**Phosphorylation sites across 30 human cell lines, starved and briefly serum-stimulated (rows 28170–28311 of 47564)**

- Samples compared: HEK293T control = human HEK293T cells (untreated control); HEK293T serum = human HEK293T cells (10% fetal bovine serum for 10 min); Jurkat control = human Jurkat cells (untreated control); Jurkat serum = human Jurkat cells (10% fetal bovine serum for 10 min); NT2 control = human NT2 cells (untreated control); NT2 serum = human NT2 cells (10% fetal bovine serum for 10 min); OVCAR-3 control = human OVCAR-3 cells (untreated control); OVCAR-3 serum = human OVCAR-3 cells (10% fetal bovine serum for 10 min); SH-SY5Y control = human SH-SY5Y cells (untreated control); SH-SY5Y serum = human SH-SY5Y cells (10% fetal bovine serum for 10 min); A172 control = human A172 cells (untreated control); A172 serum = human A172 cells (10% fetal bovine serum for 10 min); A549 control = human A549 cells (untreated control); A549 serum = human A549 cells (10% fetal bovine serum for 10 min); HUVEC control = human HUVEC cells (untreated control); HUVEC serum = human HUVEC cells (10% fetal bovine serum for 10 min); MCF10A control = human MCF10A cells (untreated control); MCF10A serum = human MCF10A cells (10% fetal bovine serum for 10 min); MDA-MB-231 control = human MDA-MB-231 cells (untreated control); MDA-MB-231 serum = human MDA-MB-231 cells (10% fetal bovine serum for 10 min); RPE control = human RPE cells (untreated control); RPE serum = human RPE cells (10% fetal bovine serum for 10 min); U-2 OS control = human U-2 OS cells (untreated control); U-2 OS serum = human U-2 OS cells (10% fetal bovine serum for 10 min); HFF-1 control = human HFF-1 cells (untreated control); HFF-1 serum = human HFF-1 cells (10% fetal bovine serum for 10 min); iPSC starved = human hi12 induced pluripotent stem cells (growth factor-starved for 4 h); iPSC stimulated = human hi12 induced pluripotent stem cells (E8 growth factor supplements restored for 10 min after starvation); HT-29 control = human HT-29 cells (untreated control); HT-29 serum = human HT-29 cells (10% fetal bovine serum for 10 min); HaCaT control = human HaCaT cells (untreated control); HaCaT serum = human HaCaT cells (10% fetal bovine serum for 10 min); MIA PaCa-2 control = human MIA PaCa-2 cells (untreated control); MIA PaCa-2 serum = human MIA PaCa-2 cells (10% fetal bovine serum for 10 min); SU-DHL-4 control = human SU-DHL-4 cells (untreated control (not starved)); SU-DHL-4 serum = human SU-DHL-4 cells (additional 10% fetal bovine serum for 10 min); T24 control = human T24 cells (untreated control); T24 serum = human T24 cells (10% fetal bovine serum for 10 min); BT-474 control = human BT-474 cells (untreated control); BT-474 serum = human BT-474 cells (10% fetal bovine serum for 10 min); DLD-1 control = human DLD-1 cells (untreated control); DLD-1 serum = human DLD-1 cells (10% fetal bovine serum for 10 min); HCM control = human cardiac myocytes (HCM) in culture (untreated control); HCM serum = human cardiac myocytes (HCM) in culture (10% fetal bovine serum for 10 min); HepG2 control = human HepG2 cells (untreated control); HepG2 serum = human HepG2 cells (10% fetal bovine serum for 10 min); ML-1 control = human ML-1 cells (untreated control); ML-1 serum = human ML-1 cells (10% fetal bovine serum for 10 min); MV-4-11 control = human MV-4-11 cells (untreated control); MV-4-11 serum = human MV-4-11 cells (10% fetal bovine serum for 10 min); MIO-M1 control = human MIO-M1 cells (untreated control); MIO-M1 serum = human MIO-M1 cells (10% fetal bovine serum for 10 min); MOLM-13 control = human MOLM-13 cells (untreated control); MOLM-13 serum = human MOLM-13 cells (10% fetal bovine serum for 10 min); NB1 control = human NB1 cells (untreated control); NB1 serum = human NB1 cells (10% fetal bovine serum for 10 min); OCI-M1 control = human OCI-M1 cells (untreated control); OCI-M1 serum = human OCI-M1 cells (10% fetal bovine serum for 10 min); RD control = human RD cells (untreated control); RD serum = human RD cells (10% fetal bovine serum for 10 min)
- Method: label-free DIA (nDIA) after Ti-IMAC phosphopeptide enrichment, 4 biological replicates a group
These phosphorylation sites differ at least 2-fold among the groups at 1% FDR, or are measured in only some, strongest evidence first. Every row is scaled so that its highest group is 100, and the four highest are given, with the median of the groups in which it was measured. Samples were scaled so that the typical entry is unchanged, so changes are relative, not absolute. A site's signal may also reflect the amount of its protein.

- Exophilin-5 (EXPH5 S1444) [Q8NEV8]; HaCaT serum (100), HT-29 serum (78), HaCaT control (65), HT-29 control (53), median of 12 (11)
- Protein phosphatase EYA4 (EYA4 T47) [O95677]; RD control (100), RD serum (99), NB1 control (49), NB1 serum (38), median of 6 (38)
- Breast cancer anti-estrogen resistance protein 1 (BCAR1 Y387) [P56945]; OVCAR-3 serum (100), RPE serum (98), HUVEC control (93), OVCAR-3 control (76), median of 16 (41)
- Asc-type amino acid transporter 1 (SLC7A10 S21) [Q9NS82]; HepG2 serum (100), NT2 control (77), U-2 OS control (69), NT2 serum (36), median of 12 (18)
- Treacle protein (TCOF1 S1228) [Q13428]; MCF10A control (100), HEK293T control (85), MCF10A serum (78), HaCaT control (78), median of 60 (42)
- Lateral signaling target protein 2 homolog (ZFYVE28 S523) [Q9HCC9]; RPE serum (100), HFF-1 serum (73), MDA-MB-231 serum (68), MDA-MB-231 control (23), median of 6 (23)
- Genetic suppressor element 1 (GSE1 S850) [Q14687]; OCI-M1 control (100), OCI-M1 serum (80), MOLM-13 serum (51), BT-474 control (41), median of 16 (9)
- MAP7 domain-containing protein 3 (MAP7D3 S832) [Q8IWC1]; MDA-MB-231 control (100), HCM control (42), HFF-1 control (40), HCM serum (25), median of 14 (14)
- A-kinase anchor protein 11 (AKAP11 S1103) [Q9UKA4]; HCM serum (100), OCI-M1 serum (69), MIO-M1 serum (66), A172 control (64), median of 40 (23)
- Rab GTPase-activating protein 1 (RABGAP1 S42) [Q9Y3P9]; SU-DHL-4 serum (100), T24 serum (69), OVCAR-3 serum (60), SU-DHL-4 control (49), median of 16 (23)
- Bromodomain-containing protein 4 (BRD4 T296) [O60885]; SU-DHL-4 control (100), SU-DHL-4 serum (96), OCI-M1 serum (44), OCI-M1 control (32), median of 28 (4)
- Protein AHNAK2 (AHNAK2 S1620) [Q8IVF2]; HCM control (100), HCM serum (82), MCF10A serum (74), A172 serum (63), median of 14 (32)
- AP-3 complex subunit beta-1 (AP3B1 S609) [O00203]; MIO-M1 serum (100), MIO-M1 control (99), A172 serum (98), MIA PaCa-2 serum (97), median of 60 (59)
- Chromatin remodeling regulator CECR2 (CECR2 S1278) [Q9BXF3]; iPSC starved (100), iPSC stimulated (91), RD control (6), NT2 serum (6), median of 6 (6)
- SRC kinase signaling inhibitor 1 (SRCIN1 S500) [Q9C0H9]; BT-474 control (100), BT-474 serum (89), SH-SY5Y control (3), SH-SY5Y serum (2)
- Small ubiquitin-related modifier 1 (SUMO1 S31) [P63165]; HT-29 control (100), HT-29 serum (85), RD serum (37), A549 control (34), median of 16 (11)
- Lysine-rich nucleolar protein 1 (KNOP1 T310) [Q1ED39]; iPSC stimulated (100), Jurkat serum (41), U-2 OS serum (36), U-2 OS control (29), median of 20 (13)
- Neuronal PAS domain-containing protein 3 (NPAS3 S639) [Q8IXF0]; OVCAR-3 control (100), OVCAR-3 serum (78), MIO-M1 control (66), MIO-M1 serum (53), median of 8 (39)
- Protein PIMREG (PIMREG T114) [Q9BSJ6]; NB1 control (100), SH-SY5Y control (83), NB1 serum (81), RD control (80), median of 24 (34)
- NF-kappa-B-repressing factor (NKRF S35) [O15226]; T24 serum (100), HaCaT serum (52), OVCAR-3 serum (41), ML-1 serum (17), median of 14 (10)
- Septin-11 (SEPTIN11 S407) [Q9NVA2]; HFF-1 control (100), HFF-1 serum (97), RD control (1), RD serum (<1)
- Voltage-gated inwardly rectifying potassium channel KCNH2 (KCNH2 S250) [Q12809]; NB1 serum (100), NB1 control (63), SH-SY5Y serum (20), SH-SY5Y control (20), median of 6 (20)
- Helicase SRCAP (SRCAP S2790) [Q6ZRS2]; HEK293T control (100), HEK293T serum (92), HepG2 control (92), HFF-1 control (88), median of 60 (55)
- Rho guanine nucleotide exchange factor 10-like protein (ARHGEF10L S1179) [Q9HCE6]; HepG2 control (100), HepG2 serum (81), HT-29 control (2), HT-29 serum (1)
- Coiled-coil domain-containing protein 88B (CCDC88B S514) [A6NC98]; MV-4-11 serum (100), MV-4-11 control (98), SU-DHL-4 serum (64), SU-DHL-4 control (51), median of 8 (51)
- GTPase-activating protein and VPS9 domain-containing protein 1 (GAPVD1 S902) [Q14C86]; MIA PaCa-2 serum (100), HT-29 control (82), MIA PaCa-2 control (70), HaCaT serum (69), median of 60 (31)
- Roundabout homolog 3 (ROBO3 S1186) [Q96MS0]; MCF10A serum (100), HUVEC serum (74), MCF10A control (62), HUVEC control (43), median of 18 (15)
- Centrosomal protein of 112 kDa (CEP112 S151) [Q8N8E3]; RD serum (100), U-2 OS serum (67), HFF-1 serum (67), ML-1 serum (66), median of 30 (14)
- Formin-2 (FMN2 S396) [Q9NZ56]; HFF-1 control (100), A172 serum (99), A172 control (64), HFF-1 serum (56), median of 12 (15)
- Keratin, type I cytoskeletal 17 (KRT17 T396) [Q04695]; HaCaT serum (100), HaCaT control (93), MCF10A serum (39), MCF10A control (<1)
- Proliferation marker protein Ki-67 (MKI67 S128) [P46013]; OVCAR-3 serum (100), T24 serum (67), HaCaT serum (60), OVCAR-3 control (42), median of 8 (22)
- E1A-binding protein p400 (EP400 S2656) [Q96L91]; RPE serum (100), RPE control (67), T24 serum (66), NB1 control (66), median of 58 (38)
- Dedicator of cytokinesis protein 2 (DOCK2 T1452) [Q92608]; SU-DHL-4 serum (100), Jurkat serum (26), SU-DHL-4 control (21), Jurkat control (12), median of 8 (11)
- Nck-associated protein 5 (NCKAP5 S1469) [O14513]; OVCAR-3 serum (100), MCF10A serum (59), T24 serum (51), BT-474 serum (15), median of 8 (15)
- Uncharacterized protein KIAA1614 (KIAA1614 S1047) [Q5VZ46]; HFF-1 control (100), HFF-1 serum (94), MIO-M1 serum (38), MIO-M1 control (27), median of 8 (8)
- Protein LTV1 homolog (LTV1 S408) [Q96GA3]; HEK293T control (100), HEK293T serum (96), A172 control (48), MIO-M1 control (42), median of 16 (17)
- Citron Rho-interacting kinase (CIT S1343) [O14578]; MIO-M1 serum (100), T24 control (92), MDA-MB-231 serum (83), HaCaT serum (82), median of 20 (43)
- Transcription factor HIVEP2 (HIVEP2 S526) [P31629]; HCM control (100), HCM serum (15), NB1 serum (10), RD control (7), median of 14 (3)
- Cyclin-dependent kinase 11A (CDK11A T583) [Q9UQ88]; HepG2 serum (100), HepG2 control (93), MIA PaCa-2 serum (89), HFF-1 serum (78), median of 60 (48)
- Transcription factor TFIIIB component B'' homolog (BDP1 T1131) [A6H8Y1]; HEK293T serum (100), A549 control (73), SU-DHL-4 serum (68), SH-SY5Y serum (63), median of 34 (43)
- AT-rich interactive domain-containing protein 1A (ARID1A T1888) [O14497]; NT2 serum (100), MV-4-11 control (88), MV-4-11 serum (80), SU-DHL-4 serum (72), median of 58 (37)
- Scavenger receptor class F member 1 (SCARF1 S606) [Q14162]; HUVEC control (100), HUVEC serum (87), iPSC starved (10), iPSC stimulated (5), median of 6 (5)
- Phosphoenolpyruvate carboxykinase [GTP], mitochondrial (PCK2 S290) [Q16822]; HepG2 serum (100), iPSC stimulated (90), HepG2 control (86), OCI-M1 serum (62), median of 20 (16)
- Protein shisa-3 homolog (SHISA3 S174) [A0PJX4]; HUVEC control (100), NB1 control (66), NB1 serum (63), HUVEC serum (37), median of 8 (7)
- Heat shock cognate 71 kDa protein (HSPA8 S113) [P11142]; Jurkat serum (100), Jurkat control (60), MOLM-13 serum (58), MOLM-13 control (54), median of 36 (17)
- Ankyrin repeat domain-containing protein 50 (ANKRD50 S527) [Q9ULJ7]; T24 serum (100), MIA PaCa-2 control (60), T24 control (56), MIA PaCa-2 serum (41), median of 8 (30)
- Ubiquitin carboxyl-terminal hydrolase 36 (USP36 S564) [Q9P275]; Jurkat control (100), HT-29 serum (36), Jurkat serum (25), HT-29 control (24), median of 6 (24)
- Protein KRI1 homolog (KRI1 S163) [Q8N9T8]; OCI-M1 control (100), OCI-M1 serum (70), MOLM-13 control (60), HaCaT control (52), median of 12 (21)
- Extended synaptotagmin-1 (ESYT1 T824) [Q9BSJ8]; OCI-M1 control (100), OCI-M1 serum (82), MV-4-11 serum (77), MV-4-11 control (64), median of 6 (64)
- Nesprin-1 (SYNE1 S4161) [Q8NF91]; MDA-MB-231 serum (100), ML-1 control (90), ML-1 serum (86), MIO-M1 serum (70), median of 10 (38)
- Ankyrin repeat domain-containing protein 36C (ANKRD36C S829) [Q5JPF3]; MDA-MB-231 serum (100), Jurkat serum (89), MDA-MB-231 control (88), Jurkat control (78), median of 16 (22)
- Ubiquitin carboxyl-terminal hydrolase MINDY-1 (MINDY1 S95) [Q8N5J2]; MCF10A control (100), NB1 serum (46), ML-1 control (38), NB1 control (35), median of 10 (16)
- Protein NEDD1 (NEDD1 S423) [Q8NHV4]; SH-SY5Y control (100), SH-SY5Y serum (80), HaCaT control (77), BT-474 control (65), median of 26 (28)
- Large ribosomal subunit protein uL11 (RPL12 S165) [P30050]; OVCAR-3 serum (100), OVCAR-3 control (61), OCI-M1 serum (59), OCI-M1 control (54), median of 26 (25)
- Inner centromere protein (INCENP S914) [Q9NQS7]; MIA PaCa-2 control (100), MIA PaCa-2 serum (65), T24 control (60), NT2 control (52), median of 20 (32)
- Neurogenic locus notch homolog protein 3 (NOTCH3 T1769) [Q9UM47]; iPSC starved (100), iPSC stimulated (72), RD control (31), RD serum (16), median of 6 (16)
- Proline-rich protein 5-like (PRR5L T291) [Q6MZQ0]; RPE control (100), RPE serum (93), MIO-M1 control (35), MDA-MB-231 serum (23), median of 12 (9)
- 14-3-3 protein epsilon (YWHAE S210) [P62258]; U-2 OS serum (100), A172 serum (79), MOLM-13 serum (63), MIA PaCa-2 serum (61), median of 24 (23)
- Histone-lysine N-methyltransferase 2A (KMT2A S2098) [Q03164]; MV-4-11 serum (100), MV-4-11 control (91), NB1 serum (89), HepG2 serum (83), median of 60 (49)
- Cadherin EGF LAG seven-pass G-type receptor 1 (CELSR1 S2960) [Q9NYQ6]; HaCaT control (100), OVCAR-3 serum (87), OVCAR-3 control (55), HaCaT serum (51), median of 24 (13)
- Serine/threonine-protein kinase ULK1 (ULK1 S781) [O75385]; A549 control (100), HUVEC control (84), HUVEC serum (68), OVCAR-3 control (62), median of 14 (17)
- Rho guanine nucleotide exchange factor 11 (ARHGEF11 S663) [O15085]; NB1 serum (100), NB1 control (67), NT2 serum (39), HaCaT serum (36), median of 36 (14)
- Dual specificity mitogen-activated protein kinase kinase 4 (MAP2K4 S26) [P45985]; HepG2 control (100), BT-474 control (99), BT-474 serum (94), NB1 control (92), median of 28 (56)
- NEDD4 family-interacting protein 2 (NDFIP2 S205) [Q9NV92]; HCM control (100), HCM serum (78), RD control (37), RD serum (30), median of 12 (19)
- Small G protein signaling modulator 1 (SGSM1 S229) [Q2NKQ1]; NB1 serum (100), NB1 control (52), SH-SY5Y control (9), SH-SY5Y serum (8), median of 10 (3)
- Mitochondrial import receptor subunit TOM20 homolog (TOMM20 S135) [Q15388]; MIA PaCa-2 control (100), MIA PaCa-2 serum (81), Jurkat serum (66), Jurkat control (63), median of 20 (15)
- Lysine-specific demethylase RSBN1L (RSBN1L S6) [Q6PCB5]; SU-DHL-4 control (100), OCI-M1 serum (89), OCI-M1 control (89), Jurkat control (84), median of 60 (41)
- Chloride intracellular channel protein 6 (CLIC6 S305) [Q96NY7]; NT2 serum (100), MDA-MB-231 serum (67), NT2 control (65), MDA-MB-231 control (54), median of 6 (54)
- Heterogeneous nuclear ribonucleoprotein U-like protein 1 (HNRNPUL1 S512) [Q9BUJ2]; A549 control (100), A172 control (100), A549 serum (93), SU-DHL-4 control (90), median of 60 (56)
- Chromatin assembly factor 1 subunit B (CHAF1B T503) [Q13112]; NT2 control (100), HEK293T control (80), iPSC starved (71), iPSC stimulated (71), median of 16 (49)
- Protein FAM83H (FAM83H T1108) [Q6ZRV2]; HaCaT serum (100), HaCaT control (62), ML-1 control (<1), ML-1 serum (<1)
- AT-rich interactive domain-containing protein 4B (ARID4B T481) [Q4LE39]; A549 serum (100), RD serum (94), Jurkat serum (82), Jurkat control (80), median of 14 (39)
- Glutamate receptor-interacting protein 1 (GRIP1 S433) [Q9Y3R0]; HaCaT control (100), MCF10A control (72), HaCaT serum (54), ML-1 control (48), median of 20 (30)
- Epidermal growth factor receptor kinase substrate 8-like protein 3 (EPS8L3 S205) [Q8TE67]; HepG2 serum (100), HepG2 control (75), DLD-1 serum (71), DLD-1 control (48), median of 8 (19)
- Nuclear envelope pore membrane protein POM 121C (POM121C S186) [A8CG34]; MOLM-13 serum (100), MOLM-13 control (83), NB1 control (67), MV-4-11 serum (59), median of 36 (14)
- Elongation factor 1-alpha 1 (EEF1A1 S291) [P68104]; RD serum (100), RD control (24), ML-1 serum (21), ML-1 control (20), median of 10 (10)
- Histone-lysine N-methyltransferase 2A (KMT2A S279) [Q03164]; NT2 serum (100), NT2 control (48), SU-DHL-4 serum (47), SU-DHL-4 control (37), median of 10 (34)
- Zinc finger CCHC domain-containing protein 8 (ZCCHC8 S649) [Q6NZY4]; HT-29 control (100), HEK293T control (85), DLD-1 control (84), A549 serum (84), median of 50 (43)
- Serine/threonine-protein kinase N2 (PKN2 T533) [Q16513]; ML-1 serum (100), HCM serum (95), RPE serum (86), HCM control (57), median of 6 (57)
- BTB/POZ domain-containing protein KCTD12 (KCTD12 S256) [Q96CX2]; NB1 serum (100), HaCaT serum (98), HaCaT control (81), HEK293T serum (81), median of 14 (40)
- FYN-binding protein 1 (FYB1 S209) [O15117]; MV-4-11 control (100), MV-4-11 serum (93), OCI-M1 serum (79), HaCaT serum (77), median of 12 (39)
- Rho GTPase-activating protein 36 (ARHGAP36 S444) [Q6ZRI8]; SH-SY5Y control (100), SH-SY5Y serum (99), NT2 serum (3), NT2 control (<1)
- Eukaryotic translation initiation factor 5B (EIF5B S295) [O60841]; OCI-M1 control (100), OCI-M1 serum (82), Jurkat serum (80), Jurkat control (68), median of 22 (41)
- Plakophilin-3 (PKP3 S208) [Q9Y446]; HaCaT serum (100), HaCaT control (76), DLD-1 control (21), DLD-1 serum (<1)
- RanBP2-like and GRIP domain-containing protein 4 (RGPD4 S1518) [Q7Z3J3]; NT2 serum (100), iPSC stimulated (39), NT2 control (36), iPSC starved (9), median of 6 (9)
- Regulatory-associated protein of mTOR (RPTOR Y793) [Q8N122]; HT-29 control (100), MCF10A control (83), HCM control (61), HUVEC serum (60), median of 42 (27)
- Regulation of nuclear pre-mRNA domain-containing protein 2 (RPRD2 S593) [Q5VT52]; NB1 serum (100), NB1 control (91), HEK293T control (86), MCF10A control (77), median of 60 (48)
- WASH complex subunit 2A (WASHC2A S1054) [Q641Q2]; HCM serum (100), HFF-1 serum (75), RPE serum (73), MIO-M1 serum (67), median of 60 (28)
- Eukaryotic translation initiation factor 4 gamma 3 (EIF4G3 T23) [O43432]; HFF-1 control (100), A549 control (89), HT-29 serum (87), A549 serum (81), median of 26 (45)
- Lysine-specific demethylase 3A (KDM3A T308) [Q9Y4C1]; OCI-M1 control (100), OCI-M1 serum (56), MOLM-13 control (38), Jurkat serum (26), median of 14 (8)
- GATOR1 complex protein DEPDC5 (DEPDC5 Y543) [O75140]; HFF-1 serum (100), RD control (25), HFF-1 control (25), RPE serum (23), median of 50 (7)
- Kinesin-like protein KIF20A (KIF20A S668) [O95235]; T24 control (100), BT-474 serum (93), iPSC stimulated (93), T24 serum (89), median of 34 (43)
- Forkhead box protein K1 (FOXK1 S431) [P85037]; HCM serum (100), U-2 OS serum (87), HT-29 serum (40), HT-29 control (36), median of 28 (17)
- Three-prime repair exonuclease 1 (TREX1 S178) [Q9NSU2]; A172 serum (100), HCM control (87), MIO-M1 serum (85), A172 control (83), median of 22 (58)
- AT-rich interactive domain-containing protein 1A (ARID1A S1513) [O14497]; iPSC starved (100), MV-4-11 control (81), NT2 serum (81), SH-SY5Y control (81), median of 20 (53)
- Nibrin (NBN S673) [O60934]; OCI-M1 control (100), OCI-M1 serum (94), iPSC stimulated (15), MOLM-13 control (12), median of 12 (8)
- Ankyrin repeat domain-containing protein 34A (ANKRD34A Y364) [Q69YU3]; NB1 serum (100), MIO-M1 serum (25), RPE serum (20), HCM control (14), median of 12 (9)
- Histone-lysine N-methyltransferase, H3 lysine-36 specific (NSD1 S822) [Q96L73]; HEK293T control (100), NT2 control (65), HEK293T serum (39), MV-4-11 control (32), median of 20 (18)
- Bromodomain-containing protein 4 (BRD4 S470) [O60885]; HepG2 serum (100), SU-DHL-4 serum (99), A549 control (97), HepG2 control (96), median of 60 (61)
- Receptor-type tyrosine-protein phosphatase kappa (PTPRK Y858) [Q15262]; HepG2 control (100), U-2 OS serum (70), HUVEC serum (55), A549 control (42), median of 14 (29)
- Transcription factor IIIB 90 kDa subunit (BRF1 S553) [Q92994]; SH-SY5Y control (100), HEK293T control (94), SH-SY5Y serum (92), HEK293T serum (88), median of 60 (52)
- Cip1-interacting zinc finger protein (CIZ1 S547) [Q9ULV3]; SU-DHL-4 control (100), SU-DHL-4 serum (44), BT-474 serum (30), BT-474 control (20), median of 14 (13)
- Alpha-enolase (ENO1 T308) [P06733]; OVCAR-3 control (100), HaCaT serum (71), MDA-MB-231 serum (63), SU-DHL-4 serum (52), median of 38 (10)
- Protein unc-45 homolog A (UNC45A T15) [Q9H3U1]; A549 serum (100), A549 control (98), RPE control (88), RPE serum (88), median of 60 (43)
- Calmodulin-regulated spectrin-associated protein 1 (CAMSAP1 S1403) [Q5T5Y3]; NB1 control (100), RD control (29), iPSC starved (27), NB1 serum (2), median of 6 (2)
- Tripartite motif-containing protein 29 (TRIM29 S21) [Q14134]; HaCaT control (100), HaCaT serum (80), MCF10A control (38), MCF10A serum (29), median of 8 (18)
- Death domain-associated protein 6 (DAXX S671) [Q9UER7]; SU-DHL-4 control (100), SU-DHL-4 serum (82), MV-4-11 serum (79), HT-29 serum (72), median of 60 (41)
- Small ribosomal subunit protein mS40 (MRPS18B S42) [Q9Y676]; HepG2 control (100), HepG2 serum (78), HaCaT serum (45), NT2 serum (41), median of 16 (21)
- Endonuclease V (ENDOV T258) [Q8N8Q3]; U-2 OS serum (100), OVCAR-3 serum (96), OVCAR-3 control (87), MDA-MB-231 control (80), median of 16 (19)
- Biorientation of chromosomes in cell division protein 1-like 1 (BOD1L1 S1145) [Q8NFC6]; SU-DHL-4 control (100), SU-DHL-4 serum (82), NT2 control (50), Jurkat control (15), median of 16 (9)
- Protein unc-79 homolog (UNC79 S1242) [Q9P2D8]; NB1 serum (100), NB1 control (46), SH-SY5Y serum (3), SH-SY5Y control (1)
- Negative elongation factor A (NELFA T297) [Q9H3P2]; OCI-M1 serum (100), SU-DHL-4 serum (94), MOLM-13 control (93), MOLM-13 serum (89), median of 30 (42)
- Receptor-type tyrosine-protein phosphatase kappa (PTPRK Y805) [Q15262]; HaCaT control (100), HaCaT serum (74), MCF10A serum (52), MCF10A control (51), median of 18 (16)
- RNA-binding protein 28 (RBM28 S644) [Q9NW13]; HepG2 serum (100), HepG2 control (88), A549 serum (81), DLD-1 serum (77), median of 22 (20)
- Symplekin (SYMPK S1243) [Q92797]; A549 control (100), SH-SY5Y control (99), A549 serum (95), MIA PaCa-2 serum (95), median of 60 (58)
- Mis18-binding protein 1 (MIS18BP1 T1087) [Q6P0N0]; iPSC stimulated (100), OCI-M1 control (94), iPSC starved (91), OCI-M1 serum (79), median of 24 (12)
- Serine/arginine repetitive matrix protein 2 (SRRM2 S2123) [Q9UQ35]; HepG2 serum (100), HepG2 control (98), MCF10A control (88), Jurkat control (85), median of 60 (54)
- Cryptochrome-2 (CRY2 S558) [Q49AN0]; HT-29 control (100), MCF10A control (91), HepG2 serum (88), HaCaT serum (86), median of 58 (41)
- Serine/threonine-protein kinase 24 (STK24 S400) [Q9Y6E0]; HT-29 control (100), HT-29 serum (84), SH-SY5Y control (80), HaCaT control (61), median of 26 (19)
- LEM domain-containing protein 2 (LEMD2 S499) [Q8NC56]; HepG2 serum (100), Jurkat control (95), HepG2 control (95), Jurkat serum (85), median of 60 (49)
- Scaffold attachment factor B2 (SAFB2 S513) [Q14151]; MV-4-11 control (100), OVCAR-3 serum (88), MV-4-11 serum (87), HEK293T serum (83), median of 26 (43)
- Ribonuclease 3 (DROSHA S355) [Q9NRR4]; BT-474 control (100), A549 control (100), Jurkat control (90), SU-DHL-4 control (88), median of 60 (48)
- Carbonic anhydrase 2 (CA2 S2) [P00918]; OVCAR-3 serum (100), OVCAR-3 control (90), MOLM-13 serum (13), HaCaT control (13), median of 10 (11)
- Neuronal membrane glycoprotein M6-a (GPM6A S267) [P51674]; A172 control (100), A172 serum (32), HEK293T serum (3), HEK293T control (<1)
- Folliculin-interacting protein 2 (FNIP2 S766) [Q9P278]; RPE control (100), NB1 control (97), HT-29 serum (70), HepG2 control (55), median of 16 (26)
- Ectoderm-neural cortex protein 1 (ENC1 S406) [O14682]; HT-29 control (100), HT-29 serum (80), RD control (48), RPE control (47), median of 20 (18)
- Leucine repeat adapter protein 25 (FAM89B S188) [Q8N5H3]; RPE serum (100), HUVEC serum (78), BT-474 serum (68), U-2 OS control (62), median of 18 (36)
- Tudor and KH domain-containing protein (TDRKH S270) [Q9Y2W6]; OCI-M1 serum (100), OCI-M1 control (75), SH-SY5Y control (55), MDA-MB-231 control (46), median of 26 (18)
- Protein AHNAK2 (AHNAK2 S5714) [Q8IVF2]; HaCaT serum (100), HaCaT control (26), MIA PaCa-2 control (11), T24 serum (9), median of 8 (6)
- PHD and RING finger domain-containing protein 1 (PHRF1 S973) [Q9P1Y6]; MCF10A control (100), HT-29 control (81), DLD-1 control (80), A549 control (79), median of 60 (43)
- Charged multivesicular body protein 5 (CHMP5 S219) [Q9NZZ3]; Jurkat serum (100), A172 serum (78), A172 control (73), OVCAR-3 serum (70), median of 26 (35)
- CapZ-interacting protein (RCSD1 S135) [Q6JBY9]; MV-4-11 control (100), MV-4-11 serum (72), MOLM-13 control (38), MOLM-13 serum (28), median of 10 (7)
- Centrosomal protein of 170 kDa protein B (CEP170B S512) [Q9Y4F5]; HaCaT control (100), MIA PaCa-2 control (36), HT-29 control (33), MIA PaCa-2 serum (28), median of 12 (11)
- Nucleoporin NUP35 (NUP35 T273) [Q8NFH5]; HepG2 serum (100), HepG2 control (91), ML-1 serum (59), NB1 serum (58), median of 60 (38)
- Tubulin epsilon and delta complex protein 2 (TEDC2 S125) [Q7L2K0]; HaCaT control (100), T24 control (70), SH-SY5Y control (53), NT2 serum (51), median of 40 (27)
- NF-kappa-B-activating protein (NKAP S149) [Q8N5F7]; MIA PaCa-2 serum (100), A549 control (95), MIA PaCa-2 control (88), A549 serum (79), median of 60 (44)
- Transforming acidic coiled-coil-containing protein 2 (TACC2 S493) [O95359]; OVCAR-3 serum (100), OVCAR-3 control (73), HaCaT control (22), HaCaT serum (17), median of 8 (16)
- Nucleoporin NUP35 (NUP35 S279) [Q8NFH5]; SH-SY5Y control (100), SH-SY5Y serum (100), U-2 OS serum (96), MDA-MB-231 serum (89), median of 34 (71)
- Myosin-10 (MYH10 S1975) [P35580]; T24 serum (100), Jurkat control (100), MIA PaCa-2 control (85), MIA PaCa-2 serum (76), median of 18 (31)
- Vesicle-associated membrane protein-associated protein A (VAPA S190) [Q9P0L0]; BT-474 serum (100), BT-474 control (81), OCI-M1 control (70), Jurkat control (63), median of 32 (48)
- Vesicle transport through interaction with t-SNAREs homolog 1B (VTI1B S161) [Q9UEU0]; U-2 OS control (100), U-2 OS serum (85), iPSC stimulated (50), MOLM-13 serum (46), median of 12 (22)
- M-phase-specific PLK1-interacting protein (MPLKIP S124) [Q8TAP9]; Jurkat control (100), Jurkat serum (82), OVCAR-3 serum (78), OVCAR-3 control (72), median of 10 (28)